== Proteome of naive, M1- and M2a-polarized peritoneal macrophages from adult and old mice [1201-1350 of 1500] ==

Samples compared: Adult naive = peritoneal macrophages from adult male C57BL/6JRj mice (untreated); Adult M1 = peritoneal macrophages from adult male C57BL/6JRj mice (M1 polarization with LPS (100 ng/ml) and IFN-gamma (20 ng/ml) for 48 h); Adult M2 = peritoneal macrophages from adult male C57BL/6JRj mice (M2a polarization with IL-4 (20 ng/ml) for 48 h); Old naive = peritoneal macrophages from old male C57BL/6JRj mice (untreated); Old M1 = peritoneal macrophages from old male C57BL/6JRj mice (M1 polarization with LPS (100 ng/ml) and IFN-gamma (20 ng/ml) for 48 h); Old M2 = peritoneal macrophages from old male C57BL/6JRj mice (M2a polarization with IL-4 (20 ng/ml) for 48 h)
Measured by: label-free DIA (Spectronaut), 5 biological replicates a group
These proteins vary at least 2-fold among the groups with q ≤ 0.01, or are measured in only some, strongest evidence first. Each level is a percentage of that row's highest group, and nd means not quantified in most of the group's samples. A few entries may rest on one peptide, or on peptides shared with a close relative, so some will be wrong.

Actin nucleation-promoting factor WASL (Wasl) [Q91YD9]	Adult naive = 100, Adult M1 = 57, Adult M2 = 44, Old naive = 47, Old M1 = 38, Old M2 = 33
Cyclin-dependent kinase 4 inhibitor C (Cdkn2c) [Q60772]	Adult naive = 49, Adult M1 = nd, Adult M2 = 100, Old naive = 66, Old M1 = nd, Old M2 = 65
Peptidyl-prolyl cis-trans isomerase NIMA-interacting 4 (Pin4) [Q9CWW6]	Adult naive = 100, Adult M1 = 44, Adult M2 = 32, Old naive = 41, Old M1 = 33, Old M2 = 36
Proline-serine-threonine phosphatase-interacting protein 1 (Pstpip1) [P97814]	Adult naive = 53, Adult M1 = 61, Adult M2 = 44, Old naive = 68, Old M1 = 100, Old M2 = 82
Large ribosomal subunit protein mL40 (Mrpl40) [Q9Z2Q5]	Adult naive = 74, Adult M1 = nd, Adult M2 = 62, Old naive = 77, Old M1 = 41, Old M2 = 100
U6 snRNA-associated Sm-like protein LSm2 (Lsm2) [O35900]	Adult naive = 88, Adult M1 = 99, Adult M2 = 46, Old naive = 100, Old M1 = 93, Old M2 = 64
NSFL1 cofactor p47 (Nsfl1c) [Q9CZ44]	Adult naive = 47, Adult M1 = 92, Adult M2 = 86, Old naive = 67, Old M1 = 100, Old M2 = 69
Glutathione reductase, mitochondrial (Gsr) [P47791]	Adult naive = 100, Adult M1 = 71, Adult M2 = 39, Old naive = 53, Old M1 = 55, Old M2 = 44
U6 snRNA phosphodiesterase 1 (Usb1) [Q91W78]	Adult naive = 69, Adult M1 = nd, Adult M2 = 36, Old naive = 96, Old M1 = 100, Old M2 = 66
Rho GTPase-activating protein 30 (Arhgap30) [Q640N3]	Adult naive = 84, Adult M1 = 50, Adult M2 = 74, Old naive = 100, Old M1 = 98, Old M2 = 98
Large ribosomal subunit protein uL3 (Rpl3) [P27659]	Adult naive = 90, Adult M1 = 48, Adult M2 = 100, Old naive = 79, Old M1 = 55, Old M2 = 70
Glutathione peroxidase 1 (Gpx1) [P11352]	Adult naive = 76, Adult M1 = 65, Adult M2 = 42, Old naive = 100, Old M1 = 70, Old M2 = 46
Nuclear pore complex protein Nup98-Nup96 (Nup98) [Q6PFD9]	Adult naive = 54, Adult M1 = nd, Adult M2 = 100, Old naive = 41, Old M1 = 85, Old M2 = 85
Pescadillo homolog (Pes1) [Q9EQ61]	Adult naive = 100, Adult M1 = 46, Adult M2 = 71, Old naive = 73, Old M1 = 62, Old M2 = 74
Guanine nucleotide-binding protein G(I)/G(S)/G(O) subunit gamma-T2 (Gngt2) [Q61017]	Adult naive = 100, Adult M1 = 60, Adult M2 = 46, Old naive = 48, Old M1 = 48, Old M2 = 36
ADP-ribosylation factor 5 (Arf5) [P84084]	Adult naive = 99, Adult M1 = 100, Adult M2 = 37, Old naive = 53, Old M1 = 77, Old M2 = 43
Spliceosome-associated protein CWC15 homolog (Cwc15) [Q9JHS9]	Adult naive = 100, Adult M1 = nd, Adult M2 = 39, Old naive = 65, Old M1 = 36, Old M2 = 37
Metallothionein-3 (Mt3) [P28184]	Adult naive = nd, Adult M1 = nd, Adult M2 = 34, Old naive = nd, Old M1 = nd, Old M2 = 100
Large ribosomal subunit protein uL23m (Mrpl23) [O35972]	Adult naive = 34, Adult M1 = nd, Adult M2 = 71, Old naive = 48, Old M1 = nd, Old M2 = 100
Peroxisomal acyl-coenzyme A oxidase 1 (Acox1) [Q9R0H0]	Adult naive = 60, Adult M1 = 48, Adult M2 = 100, Old naive = 60, Old M1 = 61, Old M2 = 89
Cytochrome c oxidase subunit 4 isoform 1, mitochondrial (Cox4i1) [P19783]	Adult naive = 88, Adult M1 = 42, Adult M2 = 64, Old naive = 100, Old M1 = 44, Old M2 = 75
Ankycorbin (Rai14) [Q9EP71]	Adult naive = 62, Adult M1 = 78, Adult M2 = 85, Old naive = 41, Old M1 = 100, Old M2 = 87
Serpin B6 (Serpinb6) [Q60854]	Adult naive = 100, Adult M1 = 78, Adult M2 = 49, Old naive = 58, Old M1 = 83, Old M2 = 64
Sodium bicarbonate cotransporter 3 (Slc4a7) [Q8BTY2]	Adult naive = 58, Adult M1 = 57, Adult M2 = 100, Old naive = 35, Old M1 = 66, Old M2 = 88
3-hydroxyisobutyrate dehydrogenase, mitochondrial (Hibadh) [Q99L13]	Adult naive = 42, Adult M1 = 100, Adult M2 = 61, Old naive = 55, Old M1 = 58, Old M2 = 50
Fermitin family homolog 1 (Fermt1/Fermt2) [P59113]	Adult naive = nd, Adult M1 = nd, Adult M2 = 41, Old naive = 100, Old M1 = 53, Old M2 = 82
Parafibromin (Cdc73) [Q8JZM7]	Adult naive = 64, Adult M1 = 63, Adult M2 = 56, Old naive = 54, Old M1 = 100, Old M2 = 40
Acyl-protein thioesterase 1 (Lypla1) [P97823]	Adult naive = 63, Adult M1 = 63, Adult M2 = 47, Old naive = 100, Old M1 = 46, Old M2 = 44
Y-box-binding protein 3 (Ybx3) [Q9JKB3]	Adult naive = 46, Adult M1 = 100, Adult M2 = 78, Old naive = 51, Old M1 = 70, Old M2 = 81
Large ribosomal subunit protein eL21 (Rpl21) [O09167]	Adult naive = 100, Adult M1 = 53, Adult M2 = 86, Old naive = 80, Old M1 = 45, Old M2 = 80
EEF1A lysine methyltransferase 1 (Eef1akmt1) [Q9CY45]	Adult naive = 55, Adult M1 = 49, Adult M2 = 91, Old naive = 46, Old M1 = 65, Old M2 = 100
Protein GPR107 (Gpr107) [Q8BUV8]	Adult naive = 45, Adult M1 = 69, Adult M2 = 100, Old naive = 48, Old M1 = 91, Old M2 = 64
Superoxide dismutase [Cu-Zn] (Sod1) [P08228]	Adult naive = 49, Adult M1 = 80, Adult M2 = 64, Old naive = 39, Old M1 = 100, Old M2 = 56
CapZ-interacting protein (Rcsd1) [Q3UZA1]	Adult naive = 100, Adult M1 = 51, Adult M2 = 64, Old naive = 99, Old M1 = 61, Old M2 = 45
Protein THEM6 (Them6) [Q80ZW2]	Adult naive = 65, Adult M1 = 35, Adult M2 = 39, Old naive = 100, Old M1 = 50, Old M2 = 43
Elongation factor 1-alpha 1 (Eef1a1) [P10126]	Adult naive = 100, Adult M1 = 48, Adult M2 = 61, Old naive = 68, Old M1 = 69, Old M2 = 60
Calcium uniporter protein, mitochondrial (Mcu) [Q3UMR5]	Adult naive = 82, Adult M1 = 100, Adult M2 = 66, Old naive = 88, Old M1 = 75, Old M2 = 47
DnaJ homolog subfamily C member 2 (Dnajc2) [P54103]	Adult naive = 49, Adult M1 = 59, Adult M2 = 87, Old naive = 57, Old M1 = 79, Old M2 = 100
Acyloxyacyl hydrolase (Aoah) [O35298]	Adult naive = nd, Adult M1 = 95, Adult M2 = 34, Old naive = nd, Old M1 = 100, Old M2 = nd
Phospholipase B-like 1 (Plbd1) [Q8VCI0]	Adult naive = 100, Adult M1 = 60, Adult M2 = 48, Old naive = 64, Old M1 = 66, Old M2 = 57
DnaJ homolog subfamily B member 4 (Dnajb4) [Q9D832]	Adult naive = 40, Adult M1 = 65, Adult M2 = 45, Old naive = 43, Old M1 = 100, Old M2 = 51
Acidic leucine-rich nuclear phosphoprotein 32 family member A (Anp32a) [O35381]	Adult naive = 100, Adult M1 = 91, Adult M2 = 43, Old naive = 77, Old M1 = 35, Old M2 = 67
Ficolin-1 (Fcn1) [O70165]	Adult naive = 53, Adult M1 = 41, Adult M2 = 55, Old naive = 100, Old M1 = 67, Old M2 = 58
H-2 class I histocompatibility antigen, K-B alpha chain (H2-K1) [P01901]	Adult naive = 54, Adult M1 = 100, Adult M2 = 47, Old naive = 62, Old M1 = 74, Old M2 = 44
Differentially expressed in FDCP 6 (Def6) [Q8C2K1]	Adult naive = 64, Adult M1 = nd, Adult M2 = 49, Old naive = 100, Old M1 = nd, Old M2 = 48
Sideroflexin-2 (Sfxn2) [Q925N2]	Adult naive = 90, Adult M1 = nd, Adult M2 = 48, Old naive = 100, Old M1 = 74, Old M2 = 64
Dedicator of cytokinesis protein 7 (Dock7) [Q8R1A4]	Adult naive = 49, Adult M1 = 72, Adult M2 = 57, Old naive = 50, Old M1 = 100, Old M2 = 70
Kinesin-like protein KIF13A (Kif13a) [Q9EQW7]	Adult naive = 63, Adult M1 = 86, Adult M2 = 100, Old naive = 47, Old M1 = 75, Old M2 = 72
Inactive tyrosine-protein kinase 7 (Ptk7) [Q8BKG3]	Adult naive = nd, Adult M1 = 100, Adult M2 = 47, Old naive = nd, Old M1 = nd, Old M2 = nd
Guanine nucleotide-binding protein G(I)/G(S)/G(O) subunit gamma-2 (Gng2) [P63213]	Adult naive = 88, Adult M1 = 57, Adult M2 = 36, Old naive = 100, Old M1 = 54, Old M2 = 45
Opioid growth factor receptor (Ogfr) [Q99PG2]	Adult naive = 78, Adult M1 = 100, Adult M2 = 57, Old naive = 50, Old M1 = 88, Old M2 = 56
Cytochrome c oxidase subunit 7A2-like, mitochondrial (Cox7a2l) [Q61387]	Adult naive = 36, Adult M1 = 61, Adult M2 = 74, Old naive = nd, Old M1 = 74, Old M2 = 100
Heterogeneous nuclear ribonucleoprotein D0 (Hnrnpd) [Q60668]	Adult naive = 100, Adult M1 = 55, Adult M2 = 51, Old naive = 77, Old M1 = 63, Old M2 = 48
Receptor-interacting serine/threonine-protein kinase 2 (Ripk2) [P58801]	Adult naive = 48, Adult M1 = 100, Adult M2 = 87, Old naive = 56, Old M1 = 88, Old M2 = 80
Isocitrate dehydrogenase [NADP] cytoplasmic (Idh1) [O88844]	Adult naive = 100, Adult M1 = 66, Adult M2 = 45, Old naive = 69, Old M1 = 64, Old M2 = 45
Syntaxin-8 (Stx8) [O88983]	Adult naive = 70, Adult M1 = 100, Adult M2 = 93, Old naive = 94, Old M1 = 40, Old M2 = 95
Acidic leucine-rich nuclear phosphoprotein 32 family member B (Anp32b) [Q9EST5]	Adult naive = 100, Adult M1 = 48, Adult M2 = 58, Old naive = 95, Old M1 = 62, Old M2 = 81
Small ribosomal subunit protein eS12 (Rps12) [P63323]	Adult naive = 74, Adult M1 = 45, Adult M2 = 99, Old naive = 92, Old M1 = 72, Old M2 = 100
P2X purinoceptor 7 (P2rx7) [Q9Z1M0]	Adult naive = 63, Adult M1 = 75, Adult M2 = 100, Old naive = 48, Old M1 = 85, Old M2 = 70
Cell division cycle protein 16 homolog (Cdc16) [Q8R349]	Adult naive = 100, Adult M1 = 48, Adult M2 = 81, Old naive = 95, Old M1 = 55, Old M2 = 73
Mannose-1-phosphate guanylyltransferase regulatory subunit alpha (Gmppa) [Q922H4]	Adult naive = 73, Adult M1 = 73, Adult M2 = 100, Old naive = 46, Old M1 = 65, Old M2 = 70
Dipeptidase 2 (Dpep2) [Q8C255]	Adult naive = 100, Adult M1 = nd, Adult M2 = 60, Old naive = 87, Old M1 = 39, Old M2 = 58
Glutaredoxin-1 (Glrx) [Q9QUH0]	Adult naive = 95, Adult M1 = 52, Adult M2 = 36, Old naive = 100, Old M1 = 88, Old M2 = 37
Ras-related protein Rab-5C (Rab5c) [P35278]	Adult naive = 44, Adult M1 = 100, Adult M2 = 75, Old naive = 56, Old M1 = 64, Old M2 = 73
Serine/arginine-rich splicing factor 3 (Srsf3) [P84104]	Adult naive = 100, Adult M1 = 55, Adult M2 = 39, Old naive = 60, Old M1 = 43, Old M2 = 35
Aldehyde dehydrogenase, mitochondrial (Aldh2) [P47738]	Adult naive = 100, Adult M1 = 95, Adult M2 = 64, Old naive = 68, Old M1 = 58, Old M2 = 46
Caspase-7 (Casp7) [P97864]	Adult naive = 49, Adult M1 = 100, Adult M2 = 84, Old naive = 48, Old M1 = 79, Old M2 = 92
ATP-binding cassette sub-family F member 2 (Abcf2) [Q99LE6]	Adult naive = 64, Adult M1 = 70, Adult M2 = 100, Old naive = 41, Old M1 = 67, Old M2 = 82
Transcriptional repressor p66-beta (Gatad2b) [Q8VHR5]	Adult naive = 72, Adult M1 = 100, Adult M2 = 38, Old naive = 74, Old M1 = 77, Old M2 = 47
RalBP1-associated Eps domain-containing protein 1 (Reps1) [O54916]	Adult naive = 40, Adult M1 = 66, Adult M2 = 100, Old naive = 55, Old M1 = 72, Old M2 = 70
Syntaxin-2 (Stx2) [Q00262]	Adult naive = 42, Adult M1 = 100, Adult M2 = 42, Old naive = 47, Old M1 = 99, Old M2 = 47
NADH dehydrogenase [ubiquinone] iron-sulfur protein 4, mitochondrial (Ndufs4) [Q9CXZ1]	Adult naive = 93, Adult M1 = 66, Adult M2 = 83, Old naive = 100, Old M1 = 41, Old M2 = 84
Histone deacetylase 2 (Hdac2) [P70288]	Adult naive = 100, Adult M1 = 50, Adult M2 = 76, Old naive = 80, Old M1 = 56, Old M2 = 62
C-type lectin domain family 4 member E (Clec4e) [Q9R0Q8]	Adult naive = 50, Adult M1 = 77, Adult M2 = nd, Old naive = 37, Old M1 = 100, Old M2 = nd
Macrophage-capping protein (Capg) [P24452]	Adult naive = 48, Adult M1 = 76, Adult M2 = 100, Old naive = 54, Old M1 = 69, Old M2 = 79
Uncharacterized protein KIAA1143 homolog (Q8K039)	Adult naive = 100, Adult M1 = nd, Adult M2 = 46, Old naive = 74, Old M1 = 49, Old M2 = 46
Serine hydrolase BPHL (Bphl) [Q8R164]	Adult naive = 70, Adult M1 = 47, Adult M2 = 56, Old naive = 100, Old M1 = 77, Old M2 = 66
Natural resistance-associated macrophage protein 1 (Slc11a1) [P41251]	Adult naive = 49, Adult M1 = 44, Adult M2 = nd, Old naive = nd, Old M1 = 100, Old M2 = nd
E3 ubiquitin-protein ligase UBR2 (Ubr2) [Q6WKZ8]	Adult naive = 75, Adult M1 = 42, Adult M2 = 82, Old naive = 89, Old M1 = 56, Old M2 = 100
Tumor protein D52 (Tpd52) [Q62393]	Adult naive = 75, Adult M1 = 91, Adult M2 = 48, Old naive = 68, Old M1 = 100, Old M2 = 53
Large ribosomal subunit protein uL13m (Mrpl13) [Q9D1P0]	Adult naive = nd, Adult M1 = nd, Adult M2 = 100, Old naive = 52, Old M1 = 46, Old M2 = 86
Transducin beta-like protein 3 (Tbl3) [Q8C4J7]	Adult naive = nd, Adult M1 = nd, Adult M2 = 89, Old naive = 100, Old M1 = 42, Old M2 = 100
Receptor expression-enhancing protein 5 (Reep5) [Q60870]	Adult naive = 100, Adult M1 = 39, Adult M2 = 50, Old naive = 56, Old M1 = 68, Old M2 = 56
Protein DEK (Dek) [Q7TNV0]	Adult naive = 100, Adult M1 = 57, Adult M2 = 38, Old naive = 73, Old M1 = 57, Old M2 = 65
Programmed cell death protein 10 (Pdcd10) [Q8VE70]	Adult naive = 100, Adult M1 = 63, Adult M2 = 48, Old naive = 62, Old M1 = 42, Old M2 = 53
TYRO protein tyrosine kinase-binding protein (Tyrobp) [O54885]	Adult naive = 58, Adult M1 = 62, Adult M2 = 100, Old naive = 39, Old M1 = 41, Old M2 = 94
GPI-anchor transamidase component GPAA1 (Gpaa1) [Q9WTK3]	Adult naive = 45, Adult M1 = nd, Adult M2 = 100, Old naive = 95, Old M1 = 96, Old M2 = 98
Large ribosomal subunit protein P1 (Rplp1) [P47955]	Adult naive = 49, Adult M1 = 56, Adult M2 = 100, Old naive = 63, Old M1 = 69, Old M2 = 95
2-aminoethanethiol dioxygenase (Ado) [Q6PDY2]	Adult naive = 71, Adult M1 = 37, Adult M2 = 80, Old naive = 73, Old M1 = 50, Old M2 = 100
U1 small nuclear ribonucleoprotein 70 kDa (Snrnp70) [Q62376]	Adult naive = 100, Adult M1 = 67, Adult M2 = 47, Old naive = 78, Old M1 = 68, Old M2 = 40
GTP cyclohydrolase 1 (Gch1) [Q05915]	Adult naive = 57, Adult M1 = 87, Adult M2 = 43, Old naive = 55, Old M1 = 100, Old M2 = 40
Mitotic spindle assembly checkpoint protein MAD2A (Mad2l1) [Q9Z1B5]	Adult naive = 54, Adult M1 = 41, Adult M2 = 53, Old naive = 58, Old M1 = 100, Old M2 = 38
Acetyl-CoA acetyltransferase, cytosolic (Acat2) [Q8CAY6]	Adult naive = 48, Adult M1 = 100, Adult M2 = 65, Old naive = 66, Old M1 = 38, Old M2 = 57
EGF-containing fibulin-like extracellular matrix protein 1 (Efemp1) [Q8BPB5]	Adult naive = 81, Adult M1 = nd, Adult M2 = nd, Old naive = 100, Old M1 = 34, Old M2 = nd
Nuclear factor NF-kappa-B p100 subunit (Nfkb2) [Q9WTK5]	Adult naive = 71, Adult M1 = 88, Adult M2 = 61, Old naive = 47, Old M1 = 100, Old M2 = 60
Ubiquitin carboxyl-terminal hydrolase isozyme L3 (Uchl3) [Q9JKB1]	Adult naive = 84, Adult M1 = 87, Adult M2 = 50, Old naive = 100, Old M1 = 53, Old M2 = 48
Late secretory pathway protein AVL9 homolog (Avl9) [Q80U56]	Adult naive = 50, Adult M1 = 79, Adult M2 = 59, Old naive = 74, Old M1 = 100, Old M2 = 68
Actin-related protein 2/3 complex subunit 1A (Arpc1a) [Q9R0Q6]	Adult naive = 50, Adult M1 = 85, Adult M2 = 55, Old naive = 100, Old M1 = 74, Old M2 = 47
Phosphoribosyl pyrophosphate synthase-associated protein 1 (Prpsap1) [Q9D0M1]	Adult naive = 71, Adult M1 = 61, Adult M2 = 48, Old naive = 100, Old M1 = 58, Old M2 = 58
Heterogeneous nuclear ribonucleoprotein A3 (Hnrnpa3) [Q8BG05]	Adult naive = 100, Adult M1 = 79, Adult M2 = 55, Old naive = 77, Old M1 = 59, Old M2 = 43
MORF4 family-associated protein 1 (Mrfap1) [Q9CQL7]	Adult naive = 83, Adult M1 = 39, Adult M2 = 67, Old naive = 100, Old M1 = 48, Old M2 = 76
Toll-like receptor 3 (Tlr3) [Q99MB1]	Adult naive = 59, Adult M1 = 93, Adult M2 = 89, Old naive = 40, Old M1 = 100, Old M2 = 63
Small ribosomal subunit protein mS39 (Ptcd3) [Q14C51]	Adult naive = 28, Adult M1 = nd, Adult M2 = 41, Old naive = 49, Old M1 = 100, Old M2 = 47
Septin-10 (Septin10) [Q8C650]	Adult naive = 60, Adult M1 = 49, Adult M2 = 38, Old naive = 56, Old M1 = 100, Old M2 = 61
Cdc42 effector protein 4 (Cdc42ep4) [Q9JM96]	Adult naive = 85, Adult M1 = 100, Adult M2 = 57, Old naive = 62, Old M1 = 74, Old M2 = 48
Transmembrane protein 65 (Tmem65) [Q4VAE3]	Adult naive = 61, Adult M1 = 95, Adult M2 = 48, Old naive = 63, Old M1 = 100, Old M2 = 61
Tyrosine-protein kinase Lyn (Lyn) [P25911]	Adult naive = 61, Adult M1 = 76, Adult M2 = 67, Old naive = 100, Old M1 = 62, Old M2 = 48
Protein phosphatase 1 regulatory subunit 14B (Ppp1r14b) [Q62084]	Adult naive = 88, Adult M1 = 38, Adult M2 = 100, Old naive = 91, Old M1 = 78, Old M2 = 99
Cyclic GMP-AMP phosphodiesterase SMPDL3A (Smpdl3a) [P70158]	Adult naive = 100, Adult M1 = 45, Adult M2 = 67, Old naive = 82, Old M1 = 55, Old M2 = 61
Choline/ethanolamine transporter FLVCR1 (Flvcr1) [B2RXV4]	Adult naive = nd, Adult M1 = 49, Adult M2 = 88, Old naive = nd, Old M1 = 51, Old M2 = 100
Branched-chain alpha-ketoacid dehydrogenase kinase (Bckdk) [O55028]	Adult naive = 55, Adult M1 = 66, Adult M2 = 37, Old naive = 100, Old M1 = 57, Old M2 = 76
Histone H1.3 (H1-3) [P43277]	Adult naive = 100, Adult M1 = 61, Adult M2 = 83, Old naive = 97, Old M1 = 50, Old M2 = 52
Sialin (Slc17a5) [Q8BN82]	Adult naive = 42, Adult M1 = 76, Adult M2 = 100, Old naive = 58, Old M1 = 62, Old M2 = 86
Alpha-aminoadipic semialdehyde dehydrogenase (Aldh7a1) [Q9DBF1]	Adult naive = 90, Adult M1 = 44, Adult M2 = 84, Old naive = 75, Old M1 = 78, Old M2 = 100
Platelet-activating factor acetylhydrolase IB subunit beta (Pafah1b1) [P63005]	Adult naive = 100, Adult M1 = 63, Adult M2 = 58, Old naive = 50, Old M1 = 72, Old M2 = 39
Fibroleukin (Fgl2) [P12804]	Adult naive = nd, Adult M1 = nd, Adult M2 = 54, Old naive = nd, Old M1 = 100, Old M2 = 39
Bis(monoacylglycero)phosphate synthase CLN5 (Cln5) [Q3UMW8]	Adult naive = 52, Adult M1 = 52, Adult M2 = 91, Old naive = 49, Old M1 = 75, Old M2 = 100
Cytochrome P450 20A1 (Cyp20a1) [Q8BKE6]	Adult naive = 42, Adult M1 = 100, Adult M2 = 98, Old naive = 45, Old M1 = 60, Old M2 = 76
Craniofacial development protein 1 (Cfdp1) [O88271]	Adult naive = 57, Adult M1 = 100, Adult M2 = 45, Old naive = 61, Old M1 = 57, Old M2 = 41
Uncharacterized protein KIAA2013 (Kiaa2013) [Q91X21]	Adult naive = 39, Adult M1 = 100, Adult M2 = 66, Old naive = 89, Old M1 = 86, Old M2 = 69
Galectin-3-binding protein (Lgals3bp) [Q07797]	Adult naive = 100, Adult M1 = 69, Adult M2 = 44, Old naive = 90, Old M1 = 66, Old M2 = 50
Protein canopy homolog 4 (Cnpy4) [Q8BQ47]	Adult naive = 46, Adult M1 = 100, Adult M2 = 73, Old naive = 56, Old M1 = 87, Old M2 = 59
Intercellular adhesion molecule 1 (Icam1) [P13597]	Adult naive = 77, Adult M1 = 100, Adult M2 = 49, Old naive = 45, Old M1 = 94, Old M2 = 58
Coronin-1C (Coro1c) [Q9WUM4]	Adult naive = 59, Adult M1 = 100, Adult M2 = 69, Old naive = 62, Old M1 = 62, Old M2 = 48
Nucleotide exchange factor SIL1 (Sil1) [Q9EPK6]	Adult naive = 99, Adult M1 = 96, Adult M2 = 44, Old naive = 87, Old M1 = 100, Old M2 = 41
Stromal membrane-associated protein 1 (Smap1) [Q91VZ6]	Adult naive = 81, Adult M1 = 39, Adult M2 = 41, Old naive = 100, Old M1 = 66, Old M2 = 85
Large ribosomal subunit protein uL6 (Rpl9) [P51410]	Adult naive = 88, Adult M1 = 50, Adult M2 = 48, Old naive = 50, Old M1 = 56, Old M2 = 100
Dual specificity protein phosphatase 12 (Dusp12) [Q9D0T2]	Adult naive = 80, Adult M1 = nd, Adult M2 = 64, Old naive = 100, Old M1 = 37, Old M2 = 87
Bcl-2-associated transcription factor 1 (Bclaf1) [Q8K019]	Adult naive = 81, Adult M1 = 84, Adult M2 = 80, Old naive = 100, Old M1 = 75, Old M2 = 46
Signal peptide peptidase (Hm13) [Q9D8V0]	Adult naive = 100, Adult M1 = 95, Adult M2 = 48, Old naive = 50, Old M1 = 59, Old M2 = 69
Cyclin-dependent kinase inhibitor 1B (Cdkn1b) [P46414]	Adult naive = 45, Adult M1 = 90, Adult M2 = 96, Old naive = 100, Old M1 = 84, Old M2 = 51
Chloride channel CLIC-like protein 1 (Clcc1) [Q99LI2]	Adult naive = 41, Adult M1 = 100, Adult M2 = 93, Old naive = 66, Old M1 = 71, Old M2 = 80
Membrane-associated progesterone receptor component 1 (Pgrmc1) [O55022]	Adult naive = 47, Adult M1 = 100, Adult M2 = 80, Old naive = 83, Old M1 = 85, Old M2 = 68
Ras-related protein Rap-2b (Rap2b) [P61226]	Adult naive = 100, Adult M1 = 43, Adult M2 = 61, Old naive = 43, Old M1 = 58, Old M2 = 53
N-alpha-acetyltransferase 40 (Naa40) [Q8VE10]	Adult naive = 74, Adult M1 = nd, Adult M2 = 100, Old naive = 88, Old M1 = 42, Old M2 = 95
Treacle protein (Tcof1) [O08784]	Adult naive = 80, Adult M1 = 100, Adult M2 = 71, Old naive = 47, Old M1 = 49, Old M2 = 54
E3 ubiquitin-protein ligase RNF149 (Rnf149) [Q3U2C5]	Adult naive = 96, Adult M1 = nd, Adult M2 = 54, Old naive = nd, Old M1 = 100, Old M2 = 43
Zinc finger protein ubi-d4 (Dpf2) [Q61103]	Adult naive = 72, Adult M1 = nd, Adult M2 = 54, Old naive = 100, Old M1 = 59, Old M2 = 47
Acetyl-coenzyme A synthetase, cytoplasmic (Acss2) [Q9QXG4]	Adult naive = 75, Adult M1 = nd, Adult M2 = 100, Old naive = 60, Old M1 = 47, Old M2 = 90
Transmembrane protein 9B (Tmem9b) [Q9JJR8]	Adult naive = 83, Adult M1 = 71, Adult M2 = 86, Old naive = 39, Old M1 = 100, Old M2 = 91
Homeobox protein cut-like 1 (Cux1) [P53564]	Adult naive = 40, Adult M1 = 72, Adult M2 = 78, Old naive = 67, Old M1 = 94, Old M2 = 100
Inosine triphosphate pyrophosphatase (Itpa) [Q9D892]	Adult naive = 99, Adult M1 = 63, Adult M2 = 56, Old naive = 100, Old M1 = 87, Old M2 = 46
Cytochrome b-245 light chain (Cyba) [Q61462]	Adult naive = 100, Adult M1 = 95, Adult M2 = 56, Old naive = 51, Old M1 = 47, Old M2 = 49
Protein HTATIP2 (Htatip2) [Q9Z2G9]	Adult naive = 58, Adult M1 = 100, Adult M2 = 67, Old naive = 49, Old M1 = 80, Old M2 = 70
Leucine-rich repeat and calponin homology domain-containing protein 4 (Lrch4) [Q921G6]	Adult naive = 84, Adult M1 = 49, Adult M2 = 53, Old naive = 100, Old M1 = 64, Old M2 = 70
FERRY endosomal RAB5 effector complex subunit 3 (Ferry3) [Q91YN0]	Adult naive = 92, Adult M1 = 46, Adult M2 = 100, Old naive = 100, Old M1 = 74, Old M2 = 88
Ras association domain-containing protein 4 (Rassf4) [Q8CB96]	Adult naive = 100, Adult M1 = 50, Adult M2 = 46, Old naive = 96, Old M1 = 68, Old M2 = 64
Reticulon-4 (Rtn4) [Q99P72]	Adult naive = 100, Adult M1 = 67, Adult M2 = 45, Old naive = 55, Old M1 = 60, Old M2 = 62
Bromodomain-containing protein 8 (Brd8) [Q8R3B7]	Adult naive = 49, Adult M1 = 46, Adult M2 = 62, Old naive = 42, Old M1 = 54, Old M2 = 100
CMRF35-like molecule 5 (Cd300ld) [Q8VCH2]	Adult naive = nd, Adult M1 = nd, Adult M2 = 100, Old naive = nd, Old M1 = 41, Old M2 = 100